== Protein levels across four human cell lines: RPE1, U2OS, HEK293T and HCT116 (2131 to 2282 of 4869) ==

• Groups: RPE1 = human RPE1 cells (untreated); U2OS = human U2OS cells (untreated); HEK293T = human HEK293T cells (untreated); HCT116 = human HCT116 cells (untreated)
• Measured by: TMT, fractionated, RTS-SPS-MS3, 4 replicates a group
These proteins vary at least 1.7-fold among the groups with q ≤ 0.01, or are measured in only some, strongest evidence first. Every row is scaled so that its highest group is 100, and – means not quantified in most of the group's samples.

• ACAD8 – Isobutyryl-CoA dehydrogenase, mitochondrial | RPE1 = 100, U2OS = 67, HEK293T = 32, HCT116 = 31
• SH3PXD2A – SH3 and PX domain-containing protein 2A | RPE1 = 37, U2OS = 100, HEK293T = 75, HCT116 = 84
• ZBTB24 – Zinc finger and BTB domain-containing protein 24 | RPE1 = 36, U2OS = 45, HEK293T = 100, HCT116 = 94
• TSEN54 – tRNA-splicing endonuclease subunit Sen54 | RPE1 = 31, U2OS = 37, HEK293T = 70, HCT116 = 100
• TYMS – Thymidylate synthase | RPE1 = 35, U2OS = 100, HEK293T = 37, HCT116 = 34
• KIAA0930 – Uncharacterized protein KIAA0930 | RPE1 = 39, U2OS = 85, HEK293T = 77, HCT116 = 100
• EIF4A3 – Eukaryotic initiation factor 4A-III | RPE1 = 41, U2OS = 52, HEK293T = 81, HCT116 = 100
• JMJD4 – 2-oxoglutarate and iron-dependent oxygenase JMJD4 | RPE1 = 24, U2OS = 27, HEK293T = 100, HCT116 = 26
• PYCR1 – Pyrroline-5-carboxylate reductase 1, mitochondrial | RPE1 = 42, U2OS = 90, HEK293T = 33, HCT116 = 100
• THAP4 – Peroxynitrite isomerase THAP4 | RPE1 = 47, U2OS = 33, HEK293T = 62, HCT116 = 100
• ARHGAP10 – Rho GTPase-activating protein 10 | RPE1 = 100, U2OS = 49, HEK293T = 42, HCT116 = 85
• RUSF1 – RUS family member 1 | RPE1 = 100, U2OS = 86, HEK293T = 37, HCT116 = 69
• SLBP – Histone RNA hairpin-binding protein | RPE1 = 53, U2OS = 37, HEK293T = 46, HCT116 = 100
• RAB4A – Ras-related protein Rab-4A | RPE1 = 52, U2OS = 35, HEK293T = 100, HCT116 = 63
• TXLNA – Alpha-taxilin | RPE1 = 81, U2OS = 98, HEK293T = 100, HCT116 = 41
• NUMBL – Numb-like protein | RPE1 = 100, U2OS = 72, HEK293T = 31, HCT116 = 39
• DTYMK – Thymidylate kinase | RPE1 = 100, U2OS = 75, HEK293T = 33, HCT116 = 31
• GDPGP1 – GDP-D-glucose phosphorylase 1 | RPE1 = 35, U2OS = 36, HEK293T = 100, HCT116 = 38
• SEPTIN7 – Septin-7 | RPE1 = 81, U2OS = 100, HEK293T = 39, HCT116 = 47
• RAPGEF2 – Rap guanine nucleotide exchange factor 2 | RPE1 = 100, U2OS = 42, HEK293T = 37, HCT116 = 43
• LNPK – Endoplasmic reticulum junction formation protein lunapark | RPE1 = 100, U2OS = 47, HEK293T = 67, HCT116 = 40
• PPP1R12A – Protein phosphatase 1 regulatory subunit 12A | RPE1 = 100, U2OS = 52, HEK293T = 39, HCT116 = 57
• NAA16 – N-alpha-acetyltransferase 16, NatA auxiliary subunit | RPE1 = 78, U2OS = 35, HEK293T = 100, HCT116 = 94
• C1GALT1C1 – C1GALT1-specific chaperone 1 | RPE1 = 100, U2OS = 51, HEK293T = 38, HCT116 = 34
• TPD52L2 – Tumor protein D54 | RPE1 = 68, U2OS = 52, HEK293T = 35, HCT116 = 100
• LACTB2 – Endoribonuclease LACTB2 | RPE1 = 40, U2OS = 46, HEK293T = 64, HCT116 = 100
• DNAJC6 – Auxilin | RPE1 = 85, U2OS = 34, HEK293T = 100, HCT116 = 58
• N4BP2 – NEDD4-binding protein 2 | RPE1 = 36, U2OS = 100, HEK293T = 72, HCT116 = 43
• PTDSS2 – Phosphatidylserine synthase 2 | RPE1 = 99, U2OS = 39, HEK293T = 100, HCT116 = 92
• DPCD – Protein DPCD | RPE1 = 100, U2OS = 34, HEK293T = 100, HCT116 = 92
• FLVCR1 – Choline/ethanolamine transporter FLVCR1 | RPE1 = 37, U2OS = 45, HEK293T = 95, HCT116 = 100
• AXIN1 – Axin-1 | RPE1 = 56, U2OS = 35, HEK293T = 100, HCT116 = 62
• PIK3CB – Phosphatidylinositol 4,5-bisphosphate 3-kinase catalytic subunit beta isoform | RPE1 = 70, U2OS = 37, HEK293T = 39, HCT116 = 100
• MTG1 – Mitochondrial ribosome-associated GTPase 1 | RPE1 = 100, U2OS = 48, HEK293T = 63, HCT116 = 23
• ZZEF1 – Zinc finger ZZ-type and EF-hand domain-containing protein 1 | RPE1 = 69, U2OS = 42, HEK293T = 100, HCT116 = 48
• TMEM245 – Transmembrane protein 245 | RPE1 = 100, U2OS = 84, HEK293T = 39, HCT116 = 59
• MIPEP – Mitochondrial intermediate peptidase | RPE1 = 58, U2OS = 40, HEK293T = 71, HCT116 = 100
• MCM10 – Protein MCM10 homolog | RPE1 = 36, U2OS = 61, HEK293T = 100, HCT116 = 72
• DPH7 – Diphthine methyltransferase | RPE1 = 38, U2OS = 38, HEK293T = 77, HCT116 = 100
• EFHD2 – EF-hand domain-containing protein D2 | RPE1 = 72, U2OS = 100, HEK293T = 39, HCT116 = 82
• CLUH – Clustered mitochondria protein homolog | RPE1 = 41, U2OS = 51, HEK293T = 64, HCT116 = 100
• POLR3B – DNA-directed RNA polymerase III subunit RPC2 | RPE1 = 38, U2OS = 45, HEK293T = 100, HCT116 = 58
• ADD1 – Alpha-adducin | RPE1 = 100, U2OS = 74, HEK293T = 77, HCT116 = 41
• STOM – Stomatin | RPE1 = 47, U2OS = 100, HEK293T = 47, HCT116 = 35
• BAK1 – Bcl-2 homologous antagonist/killer | RPE1 = 62, U2OS = 100, HEK293T = 97, HCT116 = 32
• EIF4G3 – Eukaryotic translation initiation factor 4 gamma 3 | RPE1 = 98, U2OS = 41, HEK293T = 100, HCT116 = 42
• CLDN12 – Claudin-12 | RPE1 = 30, U2OS = 69, HEK293T = 66, HCT116 = 100
• MKRN2 – E3 ubiquitin-protein ligase makorin-2 | RPE1 = 69, U2OS = 39, HEK293T = 100, HCT116 = 59
• ATP5IF1 – ATPase inhibitor, mitochondrial | RPE1 = 38, U2OS = 28, HEK293T = 100, HCT116 = 49
• FUCA2 – Plasma alpha-L-fucosidase | RPE1 = 100, U2OS = 42, HEK293T = 80, HCT116 = 92
• NPC1 – NPC intracellular cholesterol transporter 1 | RPE1 = 100, U2OS = 39, HEK293T = 66, HCT116 = 56
• TMA16 – Translation machinery-associated protein 16 | RPE1 = 47, U2OS = 34, HEK293T = 69, HCT116 = 100
• CHCHD4 – Mitochondrial intermembrane space import and assembly protein 40 | RPE1 = 33, U2OS = 38, HEK293T = 100, HCT116 = 76
• ZC2HC1A – Zinc finger C2HC domain-containing protein 1A | RPE1 = 90, U2OS = 100, HEK293T = 42, HCT116 = 89
• SLC20A2 – Sodium-dependent phosphate transporter 2 | RPE1 = 100, U2OS = 42, HEK293T = 35, HCT116 = 69
• DHRS7B – Dehydrogenase/reductase SDR family member 7B | RPE1 = 47, U2OS = 39, HEK293T = 100, HCT116 = 44
• TTC4 – Tetratricopeptide repeat protein 4 | RPE1 = 40, U2OS = 53, HEK293T = 100, HCT116 = 86
• ROR1 – Inactive tyrosine-protein kinase transmembrane receptor ROR1 | RPE1 = 100, U2OS = 51, HEK293T = 29, HCT116 = 49
• TAF8 – Transcription initiation factor TFIID subunit 8 | RPE1 = 29, U2OS = 86, HEK293T = 100, HCT116 = 80
• SLAIN2 – SLAIN motif-containing protein 2 | RPE1 = 93, U2OS = 100, HEK293T = 36, HCT116 = 55
• C1QBP – Complement component 1 Q subcomponent-binding protein, mitochondrial | RPE1 = 32, U2OS = 31, HEK293T = 100, HCT116 = 76
• CCNE1 – G1/S-specific cyclin-E1 | RPE1 = 27, U2OS = 100, HEK293T = 43, HCT116 = 63
• P4HA1 – Prolyl 4-hydroxylase subunit alpha-1 | RPE1 = 90, U2OS = 100, HEK293T = 44, HCT116 = 34
• FCHSD2 – F-BAR and double SH3 domains protein 2 | RPE1 = 100, U2OS = 87, HEK293T = 72, HCT116 = 36
• P2RX4 – P2X purinoceptor 4 | RPE1 = 49, U2OS = 100, HEK293T = 30, HCT116 = 47
• FNBP1L – Formin-binding protein 1-like | RPE1 = 51, U2OS = 100, HEK293T = 35, HCT116 = 49
• MTHFD2 – Bifunctional methylenetetrahydrofolate dehydrogenase/cyclohydrolase, mitochondrial | RPE1 = 41, U2OS = 94, HEK293T = 49, HCT116 = 100
• ERO1A – ERO1-like protein alpha | RPE1 = 53, U2OS = 100, HEK293T = 41, HCT116 = 59
• MIS18A – Protein Mis18-alpha | RPE1 = 38, U2OS = 98, HEK293T = 100, HCT116 = 74
• MYO1B – Unconventional myosin-Ib | RPE1 = 78, U2OS = 100, HEK293T = 42, HCT116 = 86
• PAPOLA – Poly(A) polymerase alpha | RPE1 = 59, U2OS = 42, HEK293T = 100, HCT116 = 91
• DOCK6 – Dedicator of cytokinesis protein 6 | RPE1 = 36, U2OS = 93, HEK293T = 69, HCT116 = 100
• WDR91 – WD repeat-containing protein 91 | RPE1 = 39, U2OS = 52, HEK293T = 100, HCT116 = 53
• EVI5 – Ecotropic viral integration site 5 protein homolog | RPE1 = 100, U2OS = 47, HEK293T = 74, HCT116 = 39
• LCMT2 – tRNA wybutosine-synthesizing protein 4 | RPE1 = 100, U2OS = 50, HEK293T = 95, HCT116 = 39
• EPB41L5 – Band 4.1-like protein 5 | RPE1 = 38, U2OS = 100, HEK293T = 89, HCT116 = 45
• ZFAND5 – AN1-type zinc finger protein 5 | RPE1 = 64, U2OS = 31, HEK293T = 61, HCT116 = 100
• DMAC2L – ATP synthase subunit s, mitochondrial | RPE1 = 65, U2OS = 100, HEK293T = 66, HCT116 = 32
• GPALPP1 – GPALPP motifs-containing protein 1 | RPE1 = 60, U2OS = 35, HEK293T = 100, HCT116 = 78
• ERF – ETS domain-containing transcription factor ERF | RPE1 = 100, U2OS = 91, HEK293T = 36, HCT116 = 81
• NDC80 – Kinetochore protein NDC80 homolog | RPE1 = 76, U2OS = 100, HEK293T = 46, HCT116 = 43
• TIFA – TRAF-interacting protein with FHA domain-containing protein A | RPE1 = 60, U2OS = 51, HEK293T = 35, HCT116 = 100
• FAM118A – Protein FAM118A | RPE1 = 39, U2OS = 77, HEK293T = 42, HCT116 = 100
• FAM219A – Protein FAM219A | RPE1 = 100, U2OS = 71, HEK293T = 41, HCT116 = 32
• UGT8 – 2-hydroxyacylsphingosine 1-beta-galactosyltransferase | RPE1 = 39, U2OS = 51, HEK293T = 52, HCT116 = 100
• TFAM – Transcription factor A, mitochondrial | RPE1 = 40, U2OS = 100, HEK293T = 85, HCT116 = 55
• LIPA – Lysosomal acid lipase/cholesteryl ester hydrolase | RPE1 = 100, U2OS = 37, HEK293T = 88, HCT116 = 40
• ZFAND3 – AN1-type zinc finger protein 3 | RPE1 = 94, U2OS = 100, HEK293T = 28, HCT116 = 54
• WDR48 – WD repeat-containing protein 48 | RPE1 = 39, U2OS = 59, HEK293T = 100, HCT116 = 51
• TBP – TATA-box-binding protein | RPE1 = 32, U2OS = 35, HEK293T = 52, HCT116 = 100
• SORT1 – Sortilin | RPE1 = 100, U2OS = 43, HEK293T = 72, HCT116 = 36
• EPB41L4B – Band 4.1-like protein 4B | RPE1 = 34, U2OS = 96, HEK293T = 74, HCT116 = 100
• SEC14L1 – SEC14-like protein 1 | RPE1 = 100, U2OS = 88, HEK293T = 94, HCT116 = 40
• SH3BP5L – SH3 domain-binding protein 5-like | RPE1 = 100, U2OS = 66, HEK293T = 35, HCT116 = 62
• TAF2 – Transcription initiation factor TFIID subunit 2 | RPE1 = 40, U2OS = 76, HEK293T = 92, HCT116 = 100
• HPS6 – BLOC-2 complex member HPS6 | RPE1 = 100, U2OS = 34, HEK293T = 68, HCT116 = 91
• RALGAPA1 – Ral GTPase-activating protein subunit alpha-1 | RPE1 = 53, U2OS = 37, HEK293T = 100, HCT116 = 53
• USP11 – Ubiquitin carboxyl-terminal hydrolase 11 | RPE1 = 42, U2OS = 91, HEK293T = 51, HCT116 = 100
• CYLD – Ubiquitin carboxyl-terminal hydrolase CYLD | RPE1 = 100, U2OS = 46, HEK293T = 47, HCT116 = 34
• MIDEAS – Mitotic deacetylase-associated SANT domain protein | RPE1 = 53, U2OS = 100, HEK293T = 41, HCT116 = 53
• SMS – Spermine synthase | RPE1 = 100, U2OS = 75, HEK293T = 36, HCT116 = 76
• TOP1 – DNA topoisomerase 1 | RPE1 = 34, U2OS = 47, HEK293T = 46, HCT116 = 100
• SLK – STE20-like serine/threonine-protein kinase | RPE1 = 100, U2OS = 57, HEK293T = 84, HCT116 = 42
• USP32 – Ubiquitin carboxyl-terminal hydrolase 32 | RPE1 = 52, U2OS = 100, HEK293T = 37, HCT116 = 53
• DNMT3A – DNA (cytosine-5)-methyltransferase 3A | RPE1 = 35, U2OS = 72, HEK293T = 100, HCT116 = 43
• CEP95 – Centrosomal protein of 95 kDa | RPE1 = 32, U2OS = 35, HEK293T = 54, HCT116 = 100
• SEZ6L2 – Seizure 6-like protein 2 | RPE1 = 39, U2OS = 75, HEK293T = 33, HCT116 = 100
• ARHGAP26 – Rho GTPase-activating protein 26 | RPE1 = 61, U2OS = 32, HEK293T = 43, HCT116 = 100
• RIF1 – Telomere-associated protein RIF1 | RPE1 = 59, U2OS = 42, HEK293T = 100, HCT116 = 62
• XPO5 – Exportin-5 | RPE1 = 39, U2OS = 97, HEK293T = 100, HCT116 = 74
• RBMS1 – RNA-binding motif, single-stranded-interacting protein 1 | RPE1 = 72, U2OS = 100, HEK293T = 40, HCT116 = 22
• TSR1 – Pre-rRNA-processing protein TSR1 homolog | RPE1 = 53, U2OS = 41, HEK293T = 86, HCT116 = 100
• LRRC14 – Leucine-rich repeat-containing protein 14 | RPE1 = 37, U2OS = 100, HEK293T = 47, HCT116 = 45
• FANCD2 – Fanconi anemia group D2 protein | RPE1 = 41, U2OS = 66, HEK293T = 100, HCT116 = 67
• PCNT – Pericentrin | RPE1 = 73, U2OS = 43, HEK293T = 100, HCT116 = 43
• ACP2 – Lysosomal acid phosphatase | RPE1 = 100, U2OS = 50, HEK293T = 54, HCT116 = 36
• BBS7 – BBSome complex member BBS7 | RPE1 = 48, U2OS = 40, HEK293T = 100, HCT116 = 36
• TMEM115 – Transmembrane protein 115 | RPE1 = 100, U2OS = 46, HEK293T = 87, HCT116 = 39
• VANGL1 – Vang-like protein 1 | RPE1 = 68, U2OS = 58, HEK293T = 41, HCT116 = 100
• NAA40 – N-alpha-acetyltransferase 40 | RPE1 = 54, U2OS = 71, HEK293T = 100, HCT116 = 33
• DICER1 – Endoribonuclease Dicer | RPE1 = 44, U2OS = 40, HEK293T = 100, HCT116 = 59
• MND1 – Meiotic nuclear division protein 1 homolog | RPE1 = 82, U2OS = 24, HEK293T = 60, HCT116 = 100
• MAP4 – Microtubule-associated protein 4 | RPE1 = 100, U2OS = 70, HEK293T = 40, HCT116 = 56
• KLHDC4 – Kelch domain-containing protein 4 | RPE1 = 43, U2OS = 45, HEK293T = 52, HCT116 = 100
• NUDCD1 – NudC domain-containing protein 1 | RPE1 = 53, U2OS = 82, HEK293T = 41, HCT116 = 100
• VAV2 – Guanine nucleotide exchange factor VAV2 | RPE1 = 69, U2OS = 57, HEK293T = 40, HCT116 = 100
• CFL2 – Cofilin-2 | RPE1 = 100, U2OS = 98, HEK293T = 43, HCT116 = 35
• HOOK2 – Protein Hook homolog 2 | RPE1 = 51, U2OS = 42, HEK293T = 37, HCT116 = 100
• OXSR1 – Serine/threonine-protein kinase OSR1 | RPE1 = 100, U2OS = 61, HEK293T = 57, HCT116 = 40
• TBC1D17 – TBC1 domain family member 17 | RPE1 = 100, U2OS = 62, HEK293T = 37, HCT116 = 56
• ZNF217 – Zinc finger protein 217 | RPE1 = 68, U2OS = 100, HEK293T = 41, HCT116 = 64
• GLRX3 – Glutaredoxin-3 | RPE1 = 100, U2OS = 46, HEK293T = 62, HCT116 = 34
• WFS1 – Wolframin | RPE1 = 93, U2OS = 100, HEK293T = 40, HCT116 = 47
• CDC45 – Cell division control protein 45 homolog | RPE1 = 41, U2OS = 88, HEK293T = 100, HCT116 = 40
• CTNNA1 – Catenin alpha-1 | RPE1 = 100, U2OS = 62, HEK293T = 43, HCT116 = 88
• NAV2 – Neuron navigator 2 | RPE1 = 100, U2OS = 65, HEK293T = 31, HCT116 = 47
• ABHD5 – 1-acylglycerol-3-phosphate O-acyltransferase ABHD5 | RPE1 = 100, U2OS = 94, HEK293T = 38, HCT116 = 66
• DHRS1 – Dehydrogenase/reductase SDR family member 1 | RPE1 = 100, U2OS = 24, HEK293T = 25, HCT116 = 48
• RTCB – RNA-splicing ligase RtcB homolog | RPE1 = 57, U2OS = 100, HEK293T = 52, HCT116 = 30
• DHRS7 – Dehydrogenase/reductase SDR family member 7 | RPE1 = 39, U2OS = 100, HEK293T = 53, HCT116 = 57
• ACYP2 – Acylphosphatase-2 | RPE1 = 100, U2OS = 44, HEK293T = 39, HCT116 = 94
• ARHGEF26 – Rho guanine nucleotide exchange factor 26 | RPE1 = 32, U2OS = 63, HEK293T = 100, HCT116 = 38
• ESYT2 – Extended synaptotagmin-2 | RPE1 = 99, U2OS = 41, HEK293T = 90, HCT116 = 100
• GLTP – Glycolipid transfer protein | RPE1 = 100, U2OS = 40, HEK293T = 51, HCT116 = 41
• LRRC17 – Leucine-rich repeat-containing protein 17 | RPE1 = 99, U2OS = 100, HEK293T = 24, HCT116 = 82
• HADHA – Trifunctional enzyme subunit alpha, mitochondrial | RPE1 = 60, U2OS = 100, HEK293T = 47, HCT116 = 36
• CYB5R1 – NADH-cytochrome b5 reductase 1 | RPE1 = 92, U2OS = 86, HEK293T = 100, HCT116 = 39
• METAP2 – Methionine aminopeptidase 2 | RPE1 = 62, U2OS = 38, HEK293T = 42, HCT116 = 100
• GNPNAT1 – Glucosamine 6-phosphate N-acetyltransferase | RPE1 = 45, U2OS = 100, HEK293T = 43, HCT116 = 28
• PTRHD1 – Putative peptidyl-tRNA hydrolase PTRHD1 | RPE1 = 53, U2OS = 100, HEK293T = 79, HCT116 = 36
• CHD8 – Chromodomain-helicase-DNA-binding protein 8 | RPE1 = 56, U2OS = 64, HEK293T = 100, HCT116 = 43
• ZFYVE1 – Zinc finger FYVE domain-containing protein 1 | RPE1 = 91, U2OS = 100, HEK293T = 62, HCT116 = 41